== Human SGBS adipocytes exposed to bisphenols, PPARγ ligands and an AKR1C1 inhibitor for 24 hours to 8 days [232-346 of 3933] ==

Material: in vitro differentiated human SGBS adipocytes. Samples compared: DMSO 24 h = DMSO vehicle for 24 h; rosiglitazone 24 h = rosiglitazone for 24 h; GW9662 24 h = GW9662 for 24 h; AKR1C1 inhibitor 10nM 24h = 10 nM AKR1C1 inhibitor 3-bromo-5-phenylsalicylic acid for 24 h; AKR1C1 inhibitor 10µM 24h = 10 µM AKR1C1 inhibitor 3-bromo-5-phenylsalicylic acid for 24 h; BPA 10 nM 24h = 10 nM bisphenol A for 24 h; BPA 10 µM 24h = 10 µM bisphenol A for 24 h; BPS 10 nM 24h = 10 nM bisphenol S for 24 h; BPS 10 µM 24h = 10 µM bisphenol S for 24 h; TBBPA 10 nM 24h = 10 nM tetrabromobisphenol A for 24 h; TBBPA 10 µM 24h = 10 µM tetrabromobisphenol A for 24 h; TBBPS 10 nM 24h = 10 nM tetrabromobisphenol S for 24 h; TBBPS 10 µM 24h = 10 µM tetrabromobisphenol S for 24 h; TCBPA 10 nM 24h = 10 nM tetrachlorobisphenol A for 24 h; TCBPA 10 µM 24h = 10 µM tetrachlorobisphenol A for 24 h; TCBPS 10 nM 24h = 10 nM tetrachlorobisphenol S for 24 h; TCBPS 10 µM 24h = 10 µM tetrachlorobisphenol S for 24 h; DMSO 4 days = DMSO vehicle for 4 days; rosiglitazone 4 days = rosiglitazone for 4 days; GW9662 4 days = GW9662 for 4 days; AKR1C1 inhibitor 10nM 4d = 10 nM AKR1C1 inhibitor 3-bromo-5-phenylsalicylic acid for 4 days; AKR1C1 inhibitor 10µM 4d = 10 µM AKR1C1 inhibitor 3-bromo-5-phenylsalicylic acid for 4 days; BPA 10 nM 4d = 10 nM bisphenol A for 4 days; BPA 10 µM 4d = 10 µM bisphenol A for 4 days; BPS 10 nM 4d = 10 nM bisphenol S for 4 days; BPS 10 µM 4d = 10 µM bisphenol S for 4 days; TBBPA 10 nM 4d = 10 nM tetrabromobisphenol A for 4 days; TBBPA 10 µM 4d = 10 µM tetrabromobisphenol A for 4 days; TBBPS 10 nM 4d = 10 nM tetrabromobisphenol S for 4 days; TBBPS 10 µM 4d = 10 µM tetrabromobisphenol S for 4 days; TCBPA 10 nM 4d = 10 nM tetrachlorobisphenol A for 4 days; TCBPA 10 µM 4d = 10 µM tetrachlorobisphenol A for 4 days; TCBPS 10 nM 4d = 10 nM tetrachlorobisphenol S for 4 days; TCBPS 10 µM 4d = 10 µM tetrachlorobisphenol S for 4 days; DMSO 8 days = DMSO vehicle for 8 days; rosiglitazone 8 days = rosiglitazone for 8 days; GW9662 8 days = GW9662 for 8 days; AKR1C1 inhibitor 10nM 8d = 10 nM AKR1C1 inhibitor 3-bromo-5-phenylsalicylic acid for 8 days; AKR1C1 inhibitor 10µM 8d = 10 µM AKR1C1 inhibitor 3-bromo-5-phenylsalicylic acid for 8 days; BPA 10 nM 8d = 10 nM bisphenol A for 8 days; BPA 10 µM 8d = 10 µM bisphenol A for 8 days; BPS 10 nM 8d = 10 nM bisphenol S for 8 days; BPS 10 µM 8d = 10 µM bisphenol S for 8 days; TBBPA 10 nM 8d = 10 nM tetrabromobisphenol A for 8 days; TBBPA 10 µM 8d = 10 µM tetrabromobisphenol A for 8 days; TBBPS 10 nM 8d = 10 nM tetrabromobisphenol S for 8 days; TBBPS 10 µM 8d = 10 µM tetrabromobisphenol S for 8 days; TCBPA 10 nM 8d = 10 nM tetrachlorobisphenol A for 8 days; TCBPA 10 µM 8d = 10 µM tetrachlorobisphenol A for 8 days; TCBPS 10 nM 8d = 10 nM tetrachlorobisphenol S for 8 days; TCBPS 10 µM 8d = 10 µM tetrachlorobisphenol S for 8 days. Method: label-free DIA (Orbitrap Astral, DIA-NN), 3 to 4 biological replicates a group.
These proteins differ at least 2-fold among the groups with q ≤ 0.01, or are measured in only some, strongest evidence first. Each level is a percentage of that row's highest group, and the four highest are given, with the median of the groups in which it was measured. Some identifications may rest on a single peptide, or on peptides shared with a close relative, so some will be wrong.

HK2, Hexokinase-2: TBBPS 10 nM 4d (100), TCBPS 10 nM 24h (98), BPS 10 µM 8d (98), TCBPS 10 nM 4d (98), median of 51 (89)
ABI3BP, Target of Nesh-SH3: TCBPA 10 µM 8d (100), TCBPA 10 µM 4d (75), TBBPA 10 µM 8d (67), TBBPA 10 µM 4d (53), median of 51 (26)
C1R, Complement C1r subcomponent: TBBPA 10 µM 8d (100), BPA 10 nM 8d (43), BPA 10 µM 8d (41), TCBPA 10 µM 8d (41), median of 51 (27)
OSBPL11, Oxysterol-binding protein-related protein 11: rosiglitazone 8 days (100), TCBPS 10 µM 8d (93), rosiglitazone 4 days (89), TBBPS 10 µM 8d (84), median of 51 (67)
GTPBP2, GTP-binding protein 2: TBBPA 10 µM 8d (100), TCBPA 10 µM 8d (80), TBBPA 10 µM 4d (69), TCBPA 10 µM 4d (57), median of 51 (24)
SLC19A3, Thiamine transporter 2: rosiglitazone 8 days (100), rosiglitazone 4 days (79), TCBPA 10 nM 24h (70), rosiglitazone 24 h (67), median of 51 (37)
PRELP, Prolargin: BPA 10 µM 8d (100), TBBPS 10 nM 8d (93), BPS 10 nM 8d (87), TCBPA 10 nM 8d (86), median of 51 (55)
RET, Proto-oncogene tyrosine-protein kinase receptor Ret: AKR1C1 inhibitor 10nM 8d (100), BPA 10 µM 8d (95), BPA 10 nM 8d (81), BPS 10 nM 8d (80), median of 41 (52)
CLUH, Clustered mitochondria protein homolog: rosiglitazone 4 days (100), rosiglitazone 8 days (94), TBBPS 10 µM 24h (91), TCBPS 10 µM 24h (90), median of 51 (63)
FKBP11, Peptidyl-prolyl cis-trans isomerase FKBP11: TBBPA 10 µM 8d (100), TCBPA 10 µM 8d (47), TBBPA 10 µM 4d (44), DMSO 24 h (44), median of 51 (32)
RRM1, Ribonucleoside-diphosphate reductase large subunit: TCBPS 10 nM 4d (100), TCBPS 10 nM 8d (97), TBBPS 10 nM 4d (94), TBBPA 10 nM 4d (92), median of 51 (72)
RILP, Rab-interacting lysosomal protein: rosiglitazone 8 days (100), TCBPS 10 µM 8d (99), TBBPS 10 µM 8d (90), rosiglitazone 4 days (90), median of 51 (61)
SRCIN1, SRC kinase signaling inhibitor 1: rosiglitazone 8 days (100), rosiglitazone 4 days (91), rosiglitazone 24 h (87), DMSO 24 h (75), median of 51 (53)
SPON2, Spondin-2: BPA 10 µM 8d (100), BPS 10 nM 8d (77), TBBPS 10 nM 8d (73), TCBPA 10 nM 8d (65), median of 51 (32)
HIP1R, Huntingtin-interacting protein 1-related protein: BPA 10 µM 4d (100), BPA 10 µM 8d (97), TBBPS 10 nM 8d (95), TBBPA 10 nM 8d (92), median of 51 (65)
MRM2, rRNA methyltransferase 2, mitochondrial: GW9662 8 days (100), AKR1C1 inhibitor 10nM 8d (96), TCBPS 10 µM 8d (93), AKR1C1 inhibitor 10µM 8d (93), median of 51 (76)
QPCT, Glutaminyl-peptide cyclotransferase: TBBPA 10 µM 8d (100), TCBPA 10 µM 8d (25), TCBPS 10 µM 8d (20), rosiglitazone 8 days (18), median of 39 (9)
PFKFB3, 6-phosphofructo-2-kinase/fructose-2,6-bisphosphatase 3: rosiglitazone 8 days (100), TBBPS 10 µM 4d (94), rosiglitazone 24 h (91), rosiglitazone 4 days (90), median of 51 (49)
PALMD, Palmdelphin: rosiglitazone 24 h (100), TBBPS 10 µM 24h (86), rosiglitazone 4 days (82), TBBPS 10 µM 4d (79), median of 51 (46)
NRAC, Nutritionally-regulated adipose and cardiac enriched protein homolog: rosiglitazone 24 h (100), rosiglitazone 8 days (98), DMSO 24 h (93), GW9662 24 h (84), median of 51 (61)
NRCAM, Neuronal cell adhesion molecule: DMSO 8 days (100), rosiglitazone 8 days (100), AKR1C1 inhibitor 10µM 8d (98), TBBPS 10 µM 8d (96), median of 51 (79)
PLIN4, Perilipin-4: TBBPS 10 µM 8d (100), TBBPS 10 µM 4d (96), rosiglitazone 8 days (86), TCBPS 10 µM 8d (84), median of 51 (49)
RELL1, RELT-like protein 1: DMSO 8 days (100), BPA 10 µM 8d (97), BPA 10 nM 8d (90), TBBPS 10 nM 8d (89), median of 51 (41)
MRPL16, Large ribosomal subunit protein uL16m: rosiglitazone 24 h (100), rosiglitazone 4 days (97), DMSO 24 h (97), TCBPS 10 nM 24h (94), median of 51 (84)
SETD7, Histone-lysine N-methyltransferase SETD7: TBBPA 10 µM 8d (100), TCBPA 10 µM 8d (61), TBBPA 10 µM 4d (50), BPA 10 nM 8d (48), median of 51 (30)
HMGCS1, Hydroxymethylglutaryl-CoA synthase, cytoplasmic: TBBPS 10 µM 4d (100), TBBPS 10 µM 24h (98), TBBPS 10 µM 8d (94), TCBPS 10 µM 24h (87), median of 51 (66)
ADIPOQ, Adiponectin: rosiglitazone 4 days (100), TBBPS 10 µM 4d (93), rosiglitazone 8 days (91), TBBPS 10 µM 8d (90), median of 51 (41)
ACE, Angiotensin-converting enzyme: TBBPA 10 µM 8d (100), TCBPA 10 µM 8d (93), TCBPA 10 µM 4d (52), BPS 10 nM 8d (51), median of 51 (30)
MRPL49, Large ribosomal subunit protein mL49: TCBPS 10 µM 4d (100), TBBPS 10 µM 4d (98), TBBPS 10 µM 8d (82), BPS 10 µM 4d (79), median of 51 (63)
SYNC, Syncoilin: GW9662 4 days (100), BPA 10 nM 4d (90), DMSO 4 days (86), TCBPA 10 nM 4d (84), median of 51 (55)
PDE1B, Dual specificity calcium/calmodulin-dependent 3',5'-cyclic nucleotide phosphodiesterase 1B: rosiglitazone 8 days (100), rosiglitazone 4 days (80), rosiglitazone 24 h (70), TBBPS 10 µM 8d (61), median of 51 (39)
HAPLN1, Hyaluronan and proteoglycan link protein 1: TBBPA 10 µM 8d (100), TCBPA 10 µM 8d (84), TCBPA 10 µM 4d (77), TBBPA 10 µM 4d (62), median of 51 (33)
COL5A3, Collagen alpha-3(V) chain: TCBPS 10 µM 8d (100), AKR1C1 inhibitor 10µM 8d (95), DMSO 24 h (90), rosiglitazone 8 days (81), median of 51 (67)
PEMT, Phosphatidylethanolamine N-methyltransferase: rosiglitazone 8 days (100), rosiglitazone 4 days (66), rosiglitazone 24 h (64), GW9662 24 h (62), median of 51 (40)
COL4A1, Collagen alpha-1(IV) chain: AKR1C1 inhibitor 10µM 8d (100), TCBPS 10 µM 8d (87), BPA 10 µM 8d (85), AKR1C1 inhibitor 10nM 8d (82), median of 51 (65)
GAS2L2, GAS2-like protein 2: TCBPS 10 µM 8d (100), TCBPS 10 µM 4d (86), BPS 10 µM 4d (85), BPS 10 µM 8d (84), median of 49 (59)
CCPG1, Cell cycle progression protein 1: TBBPA 10 µM 8d (100), TBBPA 10 µM 4d (74), TCBPA 10 µM 8d (73), TCBPA 10 µM 4d (56), median of 51 (23)
ZNF277, Zinc finger protein 277: DMSO 24 h (100), GW9662 24 h (72), rosiglitazone 24 h (67), BPA 10 nM 24h (57), median of 49 (16)
TOR3A, Torsin-3A: GW9662 8 days (100), TBBPA 10 nM 8d (93), AKR1C1 inhibitor 10nM 8d (91), TBBPS 10 nM 8d (90), median of 51 (69)
POGLUT1, Protein O-glucosyltransferase 1: BPS 10 µM 24h (100), AKR1C1 inhibitor 10µM 24h (99), BPA 10 nM 24h (98), TCBPS 10 nM 24h (96), median of 51 (87)
KCNB1, Potassium voltage-gated channel subfamily B member 1: rosiglitazone 24 h (100), rosiglitazone 8 days (100), rosiglitazone 4 days (92), TCBPS 10 µM 4d (80), median of 50 (57)
IRF2BPL, Probable E3 ubiquitin-protein ligase IRF2BPL: GW9662 24 h (100), GW9662 4 days (97), TBBPS 10 nM 8d (95), rosiglitazone 24 h (95), median of 51 (84)
MIEF1, Mitochondrial dynamics protein MIEF1: rosiglitazone 8 days (100), TCBPS 10 µM 8d (95), TBBPS 10 µM 8d (92), rosiglitazone 4 days (91), median of 51 (67)
CRIM1, Cysteine-rich motor neuron 1 protein: TBBPA 10 µM 8d (100), TCBPA 10 µM 8d (33), DMSO 24 h (25), TBBPS 10 nM 24h (24), median of 51 (18)
ADAM12, Disintegrin and metalloproteinase domain-containing protein 12: rosiglitazone 24 h (100), rosiglitazone 4 days (85), rosiglitazone 8 days (79), TCBPS 10 µM 24h (74), median of 51 (42)
TMBIM6, Bax inhibitor 1: TBBPA 10 nM 8d (100), GW9662 4 days (96), AKR1C1 inhibitor 10µM 8d (95), DMSO 4 days (94), median of 51 (69)
P2RY12, P2Y purinoceptor 12: AKR1C1 inhibitor 10µM 8d (100), BPS 10 µM 8d (96), AKR1C1 inhibitor 10nM 8d (96), TCBPS 10 µM 8d (96), median of 51 (67)
SUOX, Sulfite oxidase, mitochondrial: TCBPS 10 µM 8d (100), rosiglitazone 8 days (95), TBBPS 10 µM 8d (95), GW9662 8 days (89), median of 51 (64)
CRYAB, Alpha-crystallin B chain: BPA 10 nM 8d (100), BPS 10 nM 8d (96), TCBPS 10 nM 8d (93), TCBPA 10 nM 8d (89), median of 51 (43)
DDX28, Probable ATP-dependent RNA helicase DDX28: rosiglitazone 4 days (100), AKR1C1 inhibitor 10µM 8d (92), rosiglitazone 8 days (88), TBBPS 10 µM 4d (86), median of 51 (67)
SLC22A3, Solute carrier family 22 member 3: rosiglitazone 8 days (100), rosiglitazone 4 days (91), rosiglitazone 24 h (88), DMSO 24 h (80), median of 51 (46)
KLHDC8B, Kelch domain-containing protein 8B: rosiglitazone 8 days (100), TBBPS 10 µM 8d (93), TCBPS 10 µM 8d (90), rosiglitazone 24 h (89), median of 51 (60)
KIF26B, Kinesin-like protein KIF26B: BPA 10 µM 4d (100), BPS 10 µM 4d (92), TCBPS 10 µM 4d (92), BPS 10 µM 8d (91), median of 51 (74)
TSPO, Translocator protein: TBBPA 10 µM 8d (100), AKR1C1 inhibitor 10µM 8d (92), AKR1C1 inhibitor 10nM 8d (90), TCBPS 10 µM 8d (85), median of 51 (68)
NATD1, Protein NATD1: TBBPS 10 µM 4d (100), TCBPS 10 µM 4d (80), TBBPS 10 µM 8d (74), TCBPS 10 µM 8d (74), median of 51 (53)
CARHSP1, Calcium-regulated heat-stable protein 1: BPS 10 nM 4d (100), TBBPS 10 nM 4d (99), TCBPS 10 nM 4d (98), BPA 10 µM 4d (83), median of 51 (37)
MARCKSL1, MARCKS-related protein: TBBPS 10 µM 8d (100), TBBPS 10 µM 4d (93), TCBPS 10 µM 8d (85), BPS 10 µM 4d (84), median of 51 (67)
FZD4, Frizzled-4: TBBPS 10 µM 4d (100), rosiglitazone 8 days (90), rosiglitazone 24 h (83), TBBPA 10 nM 24h (80), median of 51 (42)
DMAC1, Distal membrane-arm assembly complex protein 1: DMSO 24 h (100), rosiglitazone 24 h (72), rosiglitazone 8 days (62), rosiglitazone 4 days (55), median of 51 (26)
FICD, Protein adenylyltransferase FICD: TBBPA 10 µM 8d (100), TCBPA 10 µM 8d (91), TBBPA 10 µM 4d (61), TCBPA 10 µM 4d (57), median of 51 (27)
TSPAN13, Tetraspanin-13: rosiglitazone 8 days (100), rosiglitazone 24 h (97), rosiglitazone 4 days (97), BPA 10 nM 24h (92), median of 51 (71)
SLC43A2, Large neutral amino acids transporter small subunit 4: GW9662 8 days (100), AKR1C1 inhibitor 10µM 8d (100), TBBPS 10 nM 8d (98), BPA 10 µM 8d (94), median of 49 (70)
MKNK2, MAP kinase-interacting serine/threonine-protein kinase 2: rosiglitazone 4 days (100), rosiglitazone 24 h (96), rosiglitazone 8 days (88), BPA 10 µM 24h (87), median of 51 (61)
MARCKS, Myristoylated alanine-rich C-kinase substrate: TBBPA 10 µM 8d (100), rosiglitazone 24 h (58), DMSO 24 h (58), GW9662 24 h (56), median of 51 (38)
PIK3C2B, Phosphatidylinositol 4-phosphate 3-kinase C2 domain-containing subunit beta: AKR1C1 inhibitor 10µM 8d (100), GW9662 4 days (97), AKR1C1 inhibitor 10µM 4d (96), AKR1C1 inhibitor 10nM 4d (87), median of 51 (75)
WBP2, WW domain-binding protein 2: TCBPS 10 µM 4d (100), TCBPS 10 nM 8d (92), TCBPS 10 nM 4d (89), TBBPS 10 µM 4d (86), median of 51 (74)
DYSF, Dysferlin: TBBPA 10 µM 8d (100), TBBPA 10 µM 4d (61), BPA 10 nM 8d (56), BPS 10 nM 8d (56), median of 51 (34)
NID2, Nidogen-2: BPS 10 nM 8d (100), TCBPS 10 nM 8d (98), TBBPS 10 nM 8d (96), BPA 10 nM 8d (95), median of 51 (57)
SLC39A14, Metal cation symporter ZIP14: TBBPA 10 µM 8d (100), TCBPA 10 µM 8d (59), TBBPA 10 µM 4d (50), TBBPA 10 µM 24h (44), median of 51 (31)
SEC23B, Protein transport protein Sec23B: TBBPA 10 µM 8d (100), TCBPA 10 µM 8d (63), TBBPA 10 µM 4d (51), TCBPA 10 µM 4d (41), median of 51 (27)
FGFR1, Fibroblast growth factor receptor 1: AKR1C1 inhibitor 10µM 8d (100), AKR1C1 inhibitor 10µM 4d (99), AKR1C1 inhibitor 10nM 8d (95), BPS 10 µM 4d (95), median of 51 (82)
ARHGAP26, Rho GTPase-activating protein 26: TBBPA 10 µM 8d (100), TCBPA 10 µM 8d (68), TBBPA 10 µM 4d (52), TCBPA 10 µM 4d (49), median of 51 (32)
FURIN, Furin: BPA 10 µM 4d (100), BPA 10 µM 24h (99), GW9662 24 h (82), TBBPA 10 nM 24h (81), median of 50 (67)
IRGQ, Immunity-related GTPase family Q protein: TBBPS 10 µM 4d (100), TCBPS 10 µM 4d (96), TBBPS 10 µM 24h (88), TCBPS 10 µM 24h (88), median of 51 (59)
PDCD11, Protein RRP5 homolog: AKR1C1 inhibitor 10µM 24h (100), AKR1C1 inhibitor 10nM 24h (92), DMSO 24 h (34), TBBPS 10 µM 24h (32), median of 51 (21)
ARHGEF19, Rho guanine nucleotide exchange factor 19: rosiglitazone 8 days (100), DMSO 24 h (47), DMSO 8 days (45), GW9662 24 h (42), median of 48 (17)
TRMT10C, tRNA methyltransferase 10 homolog C: rosiglitazone 8 days (100), TCBPS 10 µM 8d (100), BPS 10 µM 8d (99), TBBPS 10 µM 8d (99), median of 51 (81)
COL4A2, Collagen alpha-2(IV) chain: AKR1C1 inhibitor 10µM 8d (100), TCBPS 10 µM 8d (90), TBBPS 10 µM 8d (90), AKR1C1 inhibitor 10nM 8d (89), median of 51 (73)
SDF4, 45 kDa calcium-binding protein: DMSO 4 days (100), BPA 10 µM 24h (95), GW9662 4 days (94), BPA 10 µM 4d (93), median of 51 (74)
PLXNA3, Plexin-A3: BPA 10 µM 4d (100), BPA 10 µM 8d (98), AKR1C1 inhibitor 10nM 8d (95), TBBPS 10 nM 8d (95), median of 51 (78)
C19orf25, UPF0449 protein C19orf25: TBBPS 10 µM 4d (100), TCBPS 10 µM 4d (89), BPS 10 µM 4d (81), TCBPS 10 nM 4d (73), median of 51 (49)
FLVCR1, Choline/ethanolamine transporter FLVCR1: TBBPS 10 µM 8d (100), rosiglitazone 8 days (96), TCBPS 10 µM 4d (85), TCBPS 10 µM 8d (84), median of 51 (58)
DKK1, Dickkopf-related protein 1: TBBPA 10 µM 8d (100), AKR1C1 inhibitor 10nM 24h (96), AKR1C1 inhibitor 10µM 24h (83), TCBPA 10 µM 8d (65), median of 51 (35)
HSPA13, Heat shock 70 kDa protein 13: TBBPA 10 µM 8d (100), TCBPA 10 µM 8d (76), TBBPA 10 µM 4d (65), TCBPA 10 µM 4d (58), median of 51 (26)
APBB1IP, Amyloid beta A4 precursor protein-binding family B member 1-interacting protein: TCBPS 10 µM 8d (100), BPS 10 µM 8d (99), BPS 10 µM 4d (97), TBBPS 10 µM 4d (92), median of 51 (77)
OBSL1, Obscurin-like protein 1: TCBPS 10 nM 4d (100), BPS 10 nM 4d (97), BPA 10 nM 4d (93), TBBPS 10 nM 4d (92), median of 51 (75)
SLC5A6, Sodium-dependent multivitamin transporter: DMSO 24 h (100), AKR1C1 inhibitor 10µM 24h (94), rosiglitazone 4 days (93), TCBPA 10 nM 8d (92), median of 51 (83)
NUAK1, NUAK family SNF1-like kinase 1: TBBPS 10 nM 8d (100), TCBPS 10 nM 4d (96), DMSO 8 days (95), TCBPA 10 nM 4d (95), median of 51 (71)
CD44, CD44 antigen: TBBPA 10 µM 8d (100), TCBPA 10 µM 8d (75), BPA 10 nM 8d (65), BPS 10 nM 8d (64), median of 51 (35)
POLK, DNA polymerase kappa: DMSO 24 h (100), rosiglitazone 24 h (91), GW9662 24 h (72), BPA 10 nM 24h (58), median of 51 (15)
MFAP4, Microfibril-associated glycoprotein 4: BPS 10 nM 8d (100), BPA 10 µM 8d (95), TCBPS 10 nM 8d (94), TBBPA 10 µM 8d (84), median of 51 (49)
LOX, Protein-lysine 6-oxidase: TBBPA 10 µM 8d (100), TCBPA 10 µM 8d (83), TCBPA 10 µM 4d (80), TBBPA 10 µM 4d (65), median of 51 (38)
PRG4, Proteoglycan 4: rosiglitazone 8 days (100), DMSO 24 h (86), AKR1C1 inhibitor 10nM 24h (82), rosiglitazone 24 h (79), median of 51 (37)
DDHD2, Triacylglycerol hydrolase DDHD2: rosiglitazone 8 days (100), TBBPS 10 µM 8d (90), TCBPS 10 µM 8d (81), rosiglitazone 4 days (80), median of 51 (53)
ARMC6, Armadillo repeat-containing protein 6: TCBPS 10 µM 4d (100), TBBPS 10 µM 4d (98), TCBPS 10 µM 8d (98), TBBPA 10 nM 4d (91), median of 51 (80)
MAGED4, Melanoma-associated antigen D4: rosiglitazone 24 h (100), rosiglitazone 4 days (81), TBBPS 10 µM 4d (75), TBBPS 10 µM 8d (74), median of 45 (24)
EHBP1, EH domain-binding protein 1: rosiglitazone 8 days (100), TBBPS 10 µM 4d (99), rosiglitazone 4 days (96), TCBPS 10 µM 4d (94), median of 51 (77)
SLC27A3, Long-chain fatty acid transport protein 3: rosiglitazone 8 days (100), rosiglitazone 4 days (82), TBBPA 10 µM 4d (82), TBBPS 10 µM 4d (77), median of 51 (46)
PALD1, Paladin: rosiglitazone 8 days (100), TCBPS 10 µM 8d (81), TBBPS 10 µM 8d (73), rosiglitazone 4 days (66), median of 51 (38)
SIDT2, SID1 transmembrane family member 2: BPS 10 nM 8d (100), BPA 10 µM 8d (99), TCBPS 10 nM 8d (99), BPA 10 nM 8d (98), median of 51 (64)
IFI35, Interferon-induced 35 kDa protein: TBBPA 10 µM 8d (100), TCBPA 10 µM 8d (97), TBBPA 10 µM 4d (60), TCBPA 10 nM 8d (58), median of 51 (37)
THOC6, THO complex subunit 6: AKR1C1 inhibitor 10µM 24h (100), AKR1C1 inhibitor 10nM 24h (91), TBBPS 10 µM 24h (62), TBBPA 10 nM 24h (60), median of 51 (35)
POMT1, Protein O-mannosyl-transferase 1: BPS 10 µM 8d (100), AKR1C1 inhibitor 10nM 8d (98), rosiglitazone 8 days (97), TBBPS 10 nM 8d (97), median of 50 (82)
FITM2, Acyl-coenzyme A diphosphatase FITM2: rosiglitazone 4 days (100), TBBPS 10 µM 4d (95), TCBPS 10 µM 8d (89), BPS 10 µM 4d (89), median of 51 (75)
C5AR1, C5a anaphylatoxin chemotactic receptor 1: BPS 10 µM 8d (100), TCBPA 10 nM 8d (75), BPA 10 µM 8d (73), TBBPA 10 nM 8d (65), median of 41 (35)
S100A4, Protein S100-A4: TBBPS 10 nM 8d (100), TCBPS 10 nM 8d (100), TBBPA 10 nM 8d (95), TCBPA 10 nM 8d (94), median of 51 (54)
PPP1R1A, Protein phosphatase 1 regulatory subunit 1A: TBBPS 10 µM 4d (100), DMSO 24 h (94), TBBPS 10 µM 8d (92), TCBPS 10 µM 4d (89), median of 51 (58)
EPS8L2, Epidermal growth factor receptor kinase substrate 8-like protein 2: BPA 10 nM 8d (100), DMSO 8 days (93), BPS 10 nM 8d (91), TBBPA 10 nM 8d (89), median of 51 (48)
CPT1B, Carnitine O-palmitoyltransferase 1, muscle isoform: rosiglitazone 8 days (100), rosiglitazone 4 days (57), TCBPS 10 µM 8d (53), TBBPS 10 µM 8d (53), median of 51 (33)
QPRT, Nicotinate-nucleotide pyrophosphorylase [carboxylating]: BPS 10 µM 8d (100), TCBPS 10 µM 8d (97), TBBPA 10 nM 8d (95), TCBPS 10 nM 8d (93), median of 51 (57)
NAV1, Neuron navigator 1: rosiglitazone 24 h (100), rosiglitazone 8 days (98), rosiglitazone 4 days (98), TBBPS 10 µM 4d (85), median of 51 (51)
PRORP, Mitochondrial ribonuclease P catalytic subunit: TCBPS 10 µM 8d (100), rosiglitazone 8 days (95), BPS 10 µM 8d (92), rosiglitazone 4 days (89), median of 51 (75)
RASSF4, Ras association domain-containing protein 4: TBBPS 10 nM 4d (100), BPS 10 nM 4d (97), TCBPS 10 nM 4d (97), TBBPA 10 nM 8d (91), median of 51 (68)
FTL, Ferritin light chain: BPA 10 µM 8d (100), TCBPA 10 nM 8d (98), TCBPS 10 nM 8d (91), TCBPA 10 µM 24h (91), median of 51 (52)
BCAT1, Branched-chain-amino-acid aminotransferase, cytosolic: TBBPA 10 µM 8d (100), TCBPA 10 µM 8d (58), TBBPA 10 µM 4d (57), TCBPA 10 µM 4d (52), median of 51 (39)